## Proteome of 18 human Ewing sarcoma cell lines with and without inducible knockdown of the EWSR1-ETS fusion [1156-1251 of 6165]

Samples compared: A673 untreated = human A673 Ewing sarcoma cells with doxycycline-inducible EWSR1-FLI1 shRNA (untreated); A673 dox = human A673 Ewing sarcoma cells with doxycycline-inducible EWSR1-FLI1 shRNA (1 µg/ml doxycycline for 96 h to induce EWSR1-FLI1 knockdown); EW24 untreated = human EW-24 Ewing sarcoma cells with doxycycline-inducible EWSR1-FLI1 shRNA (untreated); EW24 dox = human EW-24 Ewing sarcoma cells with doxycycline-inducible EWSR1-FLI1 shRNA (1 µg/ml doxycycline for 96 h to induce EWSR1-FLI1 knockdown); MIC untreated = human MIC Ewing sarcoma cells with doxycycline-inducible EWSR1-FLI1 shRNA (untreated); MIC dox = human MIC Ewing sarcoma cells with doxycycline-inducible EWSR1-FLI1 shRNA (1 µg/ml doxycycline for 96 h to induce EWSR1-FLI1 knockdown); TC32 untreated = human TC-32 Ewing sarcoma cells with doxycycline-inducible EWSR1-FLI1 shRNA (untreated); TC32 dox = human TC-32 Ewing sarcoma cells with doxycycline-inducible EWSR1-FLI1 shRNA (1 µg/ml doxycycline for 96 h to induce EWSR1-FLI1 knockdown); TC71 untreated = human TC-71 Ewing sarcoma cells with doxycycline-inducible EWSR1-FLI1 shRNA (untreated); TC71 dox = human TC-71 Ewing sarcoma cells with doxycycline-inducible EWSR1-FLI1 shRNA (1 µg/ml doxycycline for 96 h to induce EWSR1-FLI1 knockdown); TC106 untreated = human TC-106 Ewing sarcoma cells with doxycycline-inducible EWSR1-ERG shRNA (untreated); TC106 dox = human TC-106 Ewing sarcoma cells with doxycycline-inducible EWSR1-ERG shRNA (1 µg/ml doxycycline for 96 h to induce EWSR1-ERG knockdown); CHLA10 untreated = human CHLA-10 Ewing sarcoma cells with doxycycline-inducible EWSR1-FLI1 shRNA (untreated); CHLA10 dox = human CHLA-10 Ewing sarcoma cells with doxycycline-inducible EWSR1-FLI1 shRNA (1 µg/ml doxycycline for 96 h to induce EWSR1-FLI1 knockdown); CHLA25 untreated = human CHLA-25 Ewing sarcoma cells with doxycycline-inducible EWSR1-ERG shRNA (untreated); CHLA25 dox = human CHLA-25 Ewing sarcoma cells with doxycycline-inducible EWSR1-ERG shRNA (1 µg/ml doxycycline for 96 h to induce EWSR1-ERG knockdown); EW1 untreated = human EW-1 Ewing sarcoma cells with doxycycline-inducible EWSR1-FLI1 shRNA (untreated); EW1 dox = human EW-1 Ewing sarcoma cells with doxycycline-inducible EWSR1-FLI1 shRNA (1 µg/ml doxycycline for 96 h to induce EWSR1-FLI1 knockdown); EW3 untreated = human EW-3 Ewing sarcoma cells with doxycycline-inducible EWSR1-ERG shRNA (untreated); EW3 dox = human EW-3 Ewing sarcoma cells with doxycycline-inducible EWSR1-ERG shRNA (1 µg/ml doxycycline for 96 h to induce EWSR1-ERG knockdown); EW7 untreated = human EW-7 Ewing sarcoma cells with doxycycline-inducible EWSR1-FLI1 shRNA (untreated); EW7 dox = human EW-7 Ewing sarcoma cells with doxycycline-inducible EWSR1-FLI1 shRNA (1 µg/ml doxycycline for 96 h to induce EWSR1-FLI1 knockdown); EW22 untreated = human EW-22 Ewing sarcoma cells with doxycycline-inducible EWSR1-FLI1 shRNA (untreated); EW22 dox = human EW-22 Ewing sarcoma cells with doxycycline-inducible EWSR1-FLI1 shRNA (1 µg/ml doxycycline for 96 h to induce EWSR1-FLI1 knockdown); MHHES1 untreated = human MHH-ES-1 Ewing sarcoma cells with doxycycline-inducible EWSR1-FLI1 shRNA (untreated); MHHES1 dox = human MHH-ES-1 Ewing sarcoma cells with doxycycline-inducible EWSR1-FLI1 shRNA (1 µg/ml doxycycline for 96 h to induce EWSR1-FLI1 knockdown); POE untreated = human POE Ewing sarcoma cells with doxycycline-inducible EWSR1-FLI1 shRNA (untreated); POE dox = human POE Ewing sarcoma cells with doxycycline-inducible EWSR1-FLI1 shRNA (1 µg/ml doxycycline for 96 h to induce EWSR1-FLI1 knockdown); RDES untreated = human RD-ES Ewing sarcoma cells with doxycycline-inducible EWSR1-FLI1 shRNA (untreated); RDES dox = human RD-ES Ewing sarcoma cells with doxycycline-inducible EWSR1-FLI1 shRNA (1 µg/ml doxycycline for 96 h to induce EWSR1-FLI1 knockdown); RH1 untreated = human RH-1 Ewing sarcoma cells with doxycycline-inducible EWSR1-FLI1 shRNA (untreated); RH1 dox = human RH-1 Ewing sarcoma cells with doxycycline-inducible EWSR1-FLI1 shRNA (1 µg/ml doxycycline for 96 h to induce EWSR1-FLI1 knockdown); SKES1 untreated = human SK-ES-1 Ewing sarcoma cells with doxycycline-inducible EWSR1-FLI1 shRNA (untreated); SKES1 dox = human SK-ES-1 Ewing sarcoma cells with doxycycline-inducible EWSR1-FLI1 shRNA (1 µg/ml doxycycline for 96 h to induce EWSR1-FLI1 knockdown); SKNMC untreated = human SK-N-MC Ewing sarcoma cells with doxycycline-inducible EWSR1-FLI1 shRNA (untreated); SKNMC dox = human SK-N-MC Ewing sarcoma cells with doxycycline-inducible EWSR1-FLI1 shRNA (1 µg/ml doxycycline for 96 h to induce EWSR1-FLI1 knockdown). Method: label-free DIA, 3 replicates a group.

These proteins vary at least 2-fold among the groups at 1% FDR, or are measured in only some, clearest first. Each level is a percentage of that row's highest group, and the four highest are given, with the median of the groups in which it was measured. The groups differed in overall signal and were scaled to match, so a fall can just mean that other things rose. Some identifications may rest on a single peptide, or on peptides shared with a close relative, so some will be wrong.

| gene | name | levels |
| --- | --- | --- |
| EDEM3 | ER degradation-enhancing alpha-mannosidase-like protein 3 | TC32 untreated (100), TC32 dox (96), RH1 untreated (79), RH1 dox (70), median of 34 (21) |
| ERC1 | ELKS/Rab6-interacting/CAST family member 1 | EW7 dox (100), EW7 untreated (91), TC106 dox (81), TC106 untreated (71), median of 36 (36) |
| MED23 | Mediator of RNA polymerase II transcription subunit 23 | POE dox (100), POE untreated (82), SKES1 untreated (47), SKES1 dox (42), median of 36 (20) |
| CMTR1 | Cap-specific mRNA (nucleoside-2'-O-)-methyltransferase 1 | EW7 dox (100), EW7 untreated (96), EW1 untreated (75), RH1 dox (69), median of 36 (44) |
| F9 | Coagulation factor IX | TC106 untreated (100), TC106 dox (96), CHLA25 untreated (76), CHLA25 dox (43), median of 20 (12) |
| FLT1 | Vascular endothelial growth factor receptor 1 | EW7 untreated (100), EW7 dox (70), SKNMC untreated (44), SKNMC dox (41), median of 26 (22) |
| PLBD2 | Putative phospholipase B-like 2 | EW3 dox (100), POE untreated (95), POE dox (91), EW24 dox (91), median of 36 (40) |
| DIAPH2 | Protein diaphanous homolog 2 | SKNMC dox (100), SKNMC untreated (95), CHLA25 untreated (31), CHLA25 dox (28), median of 14 (17) |
| MVD | Diphosphomevalonate decarboxylase | RDES dox (100), TC32 dox (88), TC32 untreated (88), EW22 dox (79), median of 36 (41) |
| ACAD10 | Acyl-CoA dehydrogenase family member 10 | SKES1 dox (100), POE dox (98), EW22 dox (77), SKES1 untreated (75), median of 24 (29) |
| PMS2 | Mismatch repair endonuclease PMS2 | SKNMC untreated (100), SKNMC dox (97), RH1 dox (83), RH1 untreated (73), median of 10 (54) |
| CEP43 | Centrosomal protein 43 | RDES dox (100), RDES untreated (55), TC71 untreated (34), EW1 dox (33), median of 12 (24) |
| PTPN2 | Tyrosine-protein phosphatase non-receptor type 2 | MIC untreated (100), MIC dox (98), EW1 untreated (93), EW1 dox (86), median of 28 (42) |
| FTH1 | Ferritin heavy chain | CHLA25 dox (100), CHLA25 untreated (82), TC106 dox (76), EW7 dox (72), median of 18 (29) |
| GPHN | Gephyrin | SKNMC untreated (100), SKNMC dox (97), TC71 dox (88), TC71 untreated (84), median of 36 (43) |
| TSEN34 | tRNA-splicing endonuclease subunit Sen34 | TC32 untreated (100), TC32 dox (99), EW3 untreated (63), EW24 untreated (51), median of 36 (29) |
| MALSU1 | Mitochondrial assembly of ribosomal large subunit protein 1 | MHHES1 dox (100), RH1 dox (86), MHHES1 untreated (84), RH1 untreated (81), median of 36 (35) |
| GOLM1 | Golgi membrane protein 1 | SKES1 dox (100), SKES1 untreated (98), TC71 dox (88), EW1 dox (84), median of 22 (54) |
| GBE1 | 1,4-alpha-glucan-branching enzyme | RDES dox (100), A673 dox (79), RDES untreated (49), EW7 dox (36), median of 12 (21) |
| ARRB2 | Beta-arrestin-2 | EW1 untreated (100), CHLA25 dox (87), EW1 dox (83), MIC dox (73), median of 34 (26) |
| NOP2 | 28S rRNA (cytosine(4447)-C(5))-methyltransferase | TC106 dox (100), CHLA25 untreated (57), TC106 untreated (54), CHLA25 dox (35), median of 36 (16) |
| RAD23A | UV excision repair protein RAD23 homolog A | MHHES1 untreated (100), SKNMC untreated (96), TC106 dox (94), POE untreated (86), median of 36 (61) |
| PIN1 | Peptidyl-prolyl cis-trans isomerase NIMA-interacting 1 | CHLA10 untreated (100), CHLA10 dox (86), A673 dox (56), EW3 dox (48), median of 36 (36) |
| CASP7 | Caspase-7 | A673 untreated (100), SKNMC untreated (93), CHLA25 untreated (93), SKNMC dox (83), median of 36 (38) |
| ANPEP | Aminopeptidase N | EW22 dox (100), MHHES1 dox (77), EW22 untreated (72), POE dox (67), median of 26 (23) |
| GUSB | Beta-glucuronidase | EW7 dox (100), SKNMC dox (84), EW7 untreated (74), MIC untreated (62), median of 36 (32) |
| UBE2E1 | Ubiquitin-conjugating enzyme E2 E1 | A673 untreated (100), EW3 untreated (78), MIC untreated (78), EW24 untreated (77), median of 26 (58) |
| CDK17 | Cyclin-dependent kinase 17 | MHHES1 dox (100), MHHES1 untreated (64), CHLA10 untreated (62), CHLA10 dox (59), median of 14 (36) |
| TSPAN3 | Tetraspanin-3 | POE untreated (100), POE dox (92), TC106 untreated (77), SKNMC dox (73), median of 30 (46) |
| SRPRA | Signal recognition particle receptor subunit alpha | A673 dox (100), RDES untreated (99), POE untreated (90), MHHES1 untreated (83), median of 36 (45) |
| RETREG3 | Reticulophagy regulator 3 | EW7 dox (100), TC106 dox (86), TC106 untreated (73), EW7 untreated (61), median of 30 (24) |
| REEP5 | Receptor expression-enhancing protein 5 | RDES dox (100), RDES untreated (57), EW7 dox (56), RH1 dox (50), median of 36 (24) |
| ATG4C | Cysteine protease ATG4C | CHLA10 untreated (100), TC106 dox (99), A673 dox (93), TC106 untreated (88), median of 28 (44) |
| GOLGA3 | Golgin subfamily A member 3 | EW24 dox (100), EW24 untreated (90), MHHES1 dox (78), POE untreated (67), median of 36 (29) |
| PHKA1 | Phosphorylase b kinase regulatory subunit alpha, skeletal muscle isoform | TC106 dox (100), TC106 untreated (87), RH1 dox (76), RH1 untreated (72), median of 10 (6) |
| NIPSNAP3A | Protein NipSnap homolog 3A | CHLA10 dox (100), SKES1 dox (85), CHLA10 untreated (83), SKES1 untreated (73), median of 34 (24) |
| HIKESHI | Protein Hikeshi | SKNMC dox (100), SKNMC untreated (100), CHLA25 dox (89), CHLA25 untreated (84), median of 36 (36) |
| LIN7A | Protein lin-7 homolog A | SKNMC untreated (100), SKNMC dox (92), CHLA25 untreated (89), EW24 untreated (85), median of 28 (52) |
| INTS14 | Integrator complex subunit 14 | EW1 dox (100), TC106 untreated (99), EW1 untreated (97), TC106 dox (83), median of 36 (19) |
| CPD | Carboxypeptidase D | A673 dox (100), A673 untreated (95), EW24 untreated (78), EW24 dox (76), median of 36 (30) |
| FADS1 | Acyl-CoA (8-3)-desaturase | A673 untreated (100), CHLA25 untreated (85), TC71 untreated (78), TC32 untreated (78), median of 30 (38) |
| P4HA1 | Prolyl 4-hydroxylase subunit alpha-1 | EW22 dox (100), POE untreated (77), MHHES1 dox (75), EW24 dox (74), median of 36 (44) |
| OSGEP | tRNA N6-adenosine threonylcarbamoyltransferase | TC106 dox (100), TC106 untreated (99), EW7 untreated (87), EW7 dox (66), median of 36 (15) |
| ZC3H4 | Zinc finger CCCH domain-containing protein 4 | CHLA10 dox (100), CHLA10 untreated (92), EW3 untreated (79), MIC untreated (73), median of 36 (43) |
| SEC62 | Translocation protein SEC62 | EW1 dox (100), EW1 untreated (96), TC71 dox (72), TC71 untreated (69), median of 36 (35) |
| NIT1 | Deaminated glutathione amidase | EW3 dox (100), EW3 untreated (88), CHLA10 untreated (86), CHLA10 dox (83), median of 36 (34) |
| MRPL45 | Large ribosomal subunit protein mL45 | POE untreated (100), TC32 untreated (94), TC32 dox (94), POE dox (93), median of 36 (60) |
| THOC7 | THO complex subunit 7 | EW24 untreated (100), EW24 dox (92), MIC dox (57), MIC untreated (57), median of 36 (27) |
| NCKAP1L | Nck-associated protein 1-like | EW24 dox (100), EW24 untreated (94), SKNMC untreated (75), SKNMC dox (74), median of 20 (39) |
| GALK1 | Galactokinase | MIC dox (100), MIC untreated (92), EW7 dox (80), RH1 dox (70), median of 36 (34) |
| GEMIN8 | Gem-associated protein 8 | MIC untreated (100), MIC dox (97), TC32 dox (94), TC32 untreated (91), median of 34 (32) |
| XPO6 | Exportin-6 | EW22 dox (100), EW22 untreated (71), EW1 dox (71), RDES dox (65), median of 36 (35) |
| WDFY1 | WD repeat and FYVE domain-containing protein 1 | POE dox (100), POE untreated (96), EW22 untreated (94), MIC untreated (89), median of 36 (65) |
| URB1 | Nucleolar pre-ribosomal-associated protein 1 | MIC untreated (100), EW1 untreated (95), MIC dox (89), RH1 untreated (87), median of 36 (56) |
| RABGGTB | Geranylgeranyl transferase type-2 subunit beta | CHLA25 dox (100), CHLA10 untreated (100), EW1 untreated (99), CHLA25 untreated (94), median of 36 (57) |
| PEX14 | Peroxisomal membrane protein PEX14 | SKES1 untreated (100), EW22 dox (98), SKES1 dox (87), EW22 untreated (83), median of 36 (36) |
| TBC1D10B | TBC1 domain family member 10B | RH1 untreated (100), RH1 dox (87), RDES dox (62), EW7 untreated (59), median of 36 (39) |
| HGH1 | Protein HGH1 homolog | SKNMC untreated (100), EW7 untreated (84), SKNMC dox (76), EW7 dox (73), median of 34 (42) |
| MRTFB | Myocardin-related transcription factor B | SKNMC dox (100), EW24 dox (85), EW24 untreated (81), EW22 untreated (69), median of 28 (33) |
| SERPINE2 | Glia-derived nexin | RDES dox (100), A673 dox (57), RDES untreated (24), EW1 dox (16), median of 10 (11) |
| NFKBIA | NF-kappa-B inhibitor alpha | A673 dox (100), A673 untreated (93), CHLA25 untreated (70), CHLA25 dox (65), median of 26 (42) |
| PRCP | Lysosomal Pro-X carboxypeptidase | CHLA10 dox (100), CHLA10 untreated (84), MHHES1 dox (81), SKNMC dox (63), median of 34 (21) |
| TMEM245 | Transmembrane protein 245 | A673 untreated (100), A673 dox (84), SKES1 dox (81), SKES1 untreated (78), median of 36 (48) |
| MRFAP1 | MORF4 family-associated protein 1 | TC106 dox (100), TC106 untreated (87), RH1 untreated (54), RH1 dox (51), median of 32 (11) |
| SLC12A7 | Solute carrier family 12 member 7 | TC106 dox (100), EW7 untreated (79), TC106 untreated (75), EW7 dox (62), median of 16 (30) |
| GPR180 | Integral membrane protein GPR180 | TC32 untreated (100), RH1 untreated (98), TC71 dox (97), TC71 untreated (91), median of 28 (36) |
| RYBP | RING1 and YY1-binding protein | CHLA25 dox (100), CHLA25 untreated (94), EW3 dox (63), EW3 untreated (37), median of 22 (9) |
| IVD | Isovaleryl-CoA dehydrogenase, mitochondrial | EW7 dox (100), TC71 dox (96), EW1 dox (81), POE dox (76), median of 36 (37) |
| NEO1 | Neogenin | EW22 dox (100), MHHES1 untreated (75), EW22 untreated (75), MHHES1 dox (59), median of 34 (35) |
| PPP3CB | Serine/threonine-protein phosphatase 2B catalytic subunit beta isoform | POE untreated (100), POE dox (89), EW3 dox (63), TC32 dox (60), median of 32 (32) |
| DHX36 | ATP-dependent DNA/RNA helicase DHX36 | TC71 untreated (100), TC71 dox (84), EW1 untreated (70), EW1 dox (64), median of 36 (30) |
| RABGGTA | Geranylgeranyl transferase type-2 subunit alpha | EW3 dox (100), EW1 untreated (97), EW1 dox (92), TC32 untreated (89), median of 24 (46) |
| TIMELESS | Protein timeless homolog | TC106 dox (100), TC106 untreated (56), SKES1 untreated (56), SKNMC dox (54), median of 36 (23) |
| TIGAR | Fructose-2,6-bisphosphatase TIGAR | EW1 untreated (100), EW1 dox (99), TC106 dox (60), SKES1 dox (54), median of 36 (26) |
| SYNPO | Synaptopodin | SKNMC dox (100), A673 dox (73), SKNMC untreated (61), A673 untreated (51), median of 24 (18) |
| ARFGEF1 | Brefeldin A-inhibited guanine nucleotide-exchange protein 1 | SKES1 untreated (100), EW7 dox (77), SKES1 dox (72), EW7 untreated (72), median of 36 (45) |
| WDR54 | WD repeat-containing protein 54 | MIC dox (100), CHLA25 untreated (72), MIC untreated (54), EW22 untreated (53), median of 26 (30) |
| NEMP1 | Nuclear envelope integral membrane protein 1 | POE untreated (100), POE dox (87), EW7 untreated (60), EW7 dox (41), median of 26 (24) |
| SP3 | Transcription factor Sp3 | EW7 untreated (100), RH1 dox (86), EW7 dox (76), RH1 untreated (76), median of 20 (29) |
| GPSM1 | G-protein-signaling modulator 1 | RDES dox (100), RDES untreated (78), A673 dox (76), A673 untreated (63), median of 32 (18) |
| UBLCP1 | Ubiquitin-like domain-containing CTD phosphatase 1 | TC106 dox (100), TC106 untreated (82), EW22 dox (82), SKES1 dox (78), median of 36 (46) |
| RILPL1 | RILP-like protein 1 | CHLA10 untreated (100), CHLA10 dox (100), RH1 dox (46), TC32 dox (43), median of 28 (20) |
| NDUFA11 | NADH dehydrogenase [ubiquinone] 1 alpha subcomplex subunit 11 | EW24 untreated (100), EW1 dox (97), SKES1 untreated (97), EW24 dox (95), median of 30 (56) |
| DIMT1 | Dimethyladenosine transferase | EW1 untreated (100), RH1 untreated (95), RDES untreated (87), RH1 dox (86), median of 36 (40) |
| CUSTOS | Protein CUSTOS | TC71 untreated (100), TC71 dox (93), EW24 untreated (92), EW24 dox (84), median of 32 (32) |
| MAP1A | Microtubule-associated protein 1A | EW22 dox (100), EW22 untreated (97), RH1 dox (80), A673 dox (67), median of 36 (28) |
| APOL2 | Apolipoprotein L2 | RDES dox (100), MHHES1 dox (86), MHHES1 untreated (86), RDES untreated (79), median of 22 (20) |
| TMEM179B | Transmembrane protein 179B | CHLA25 dox (100), A673 dox (98), CHLA25 untreated (87), A673 untreated (86), median of 34 (26) |
| CAD | Multifunctional protein CAD | MIC untreated (100), MIC dox (90), A673 untreated (80), SKES1 untreated (59), median of 36 (37) |
| IGF2BP2 | Insulin-like growth factor 2 mRNA-binding protein 2 | EW1 dox (100), RDES untreated (93), RDES dox (83), TC71 dox (74), median of 36 (45) |
| BTK | Tyrosine-protein kinase BTK | CHLA25 dox (100), EW3 dox (70), CHLA10 dox (60), RH1 dox (58), median of 30 (12) |
| GABPB1 | GA-binding protein subunit beta-1 | TC106 dox (100), TC106 untreated (73), POE dox (51), SKES1 dox (46), median of 24 (37) |
| SUGT1 | Protein SGT1 homolog | TC71 untreated (100), TC106 untreated (89), RH1 untreated (76), TC71 dox (72), median of 36 (32) |
| NNT | NAD(P) transhydrogenase, mitochondrial | EW24 dox (100), EW24 untreated (99), EW7 dox (76), TC106 untreated (70), median of 36 (43) |
| PSAT1 | Phosphoserine aminotransferase | TC106 dox (100), MHHES1 untreated (86), SKNMC untreated (70), EW7 dox (68), median of 36 (30) |
| LSM14A | Protein LSM14 homolog A | RH1 untreated (100), RH1 dox (99), CHLA10 untreated (35), CHLA10 dox (35), median of 36 (20) |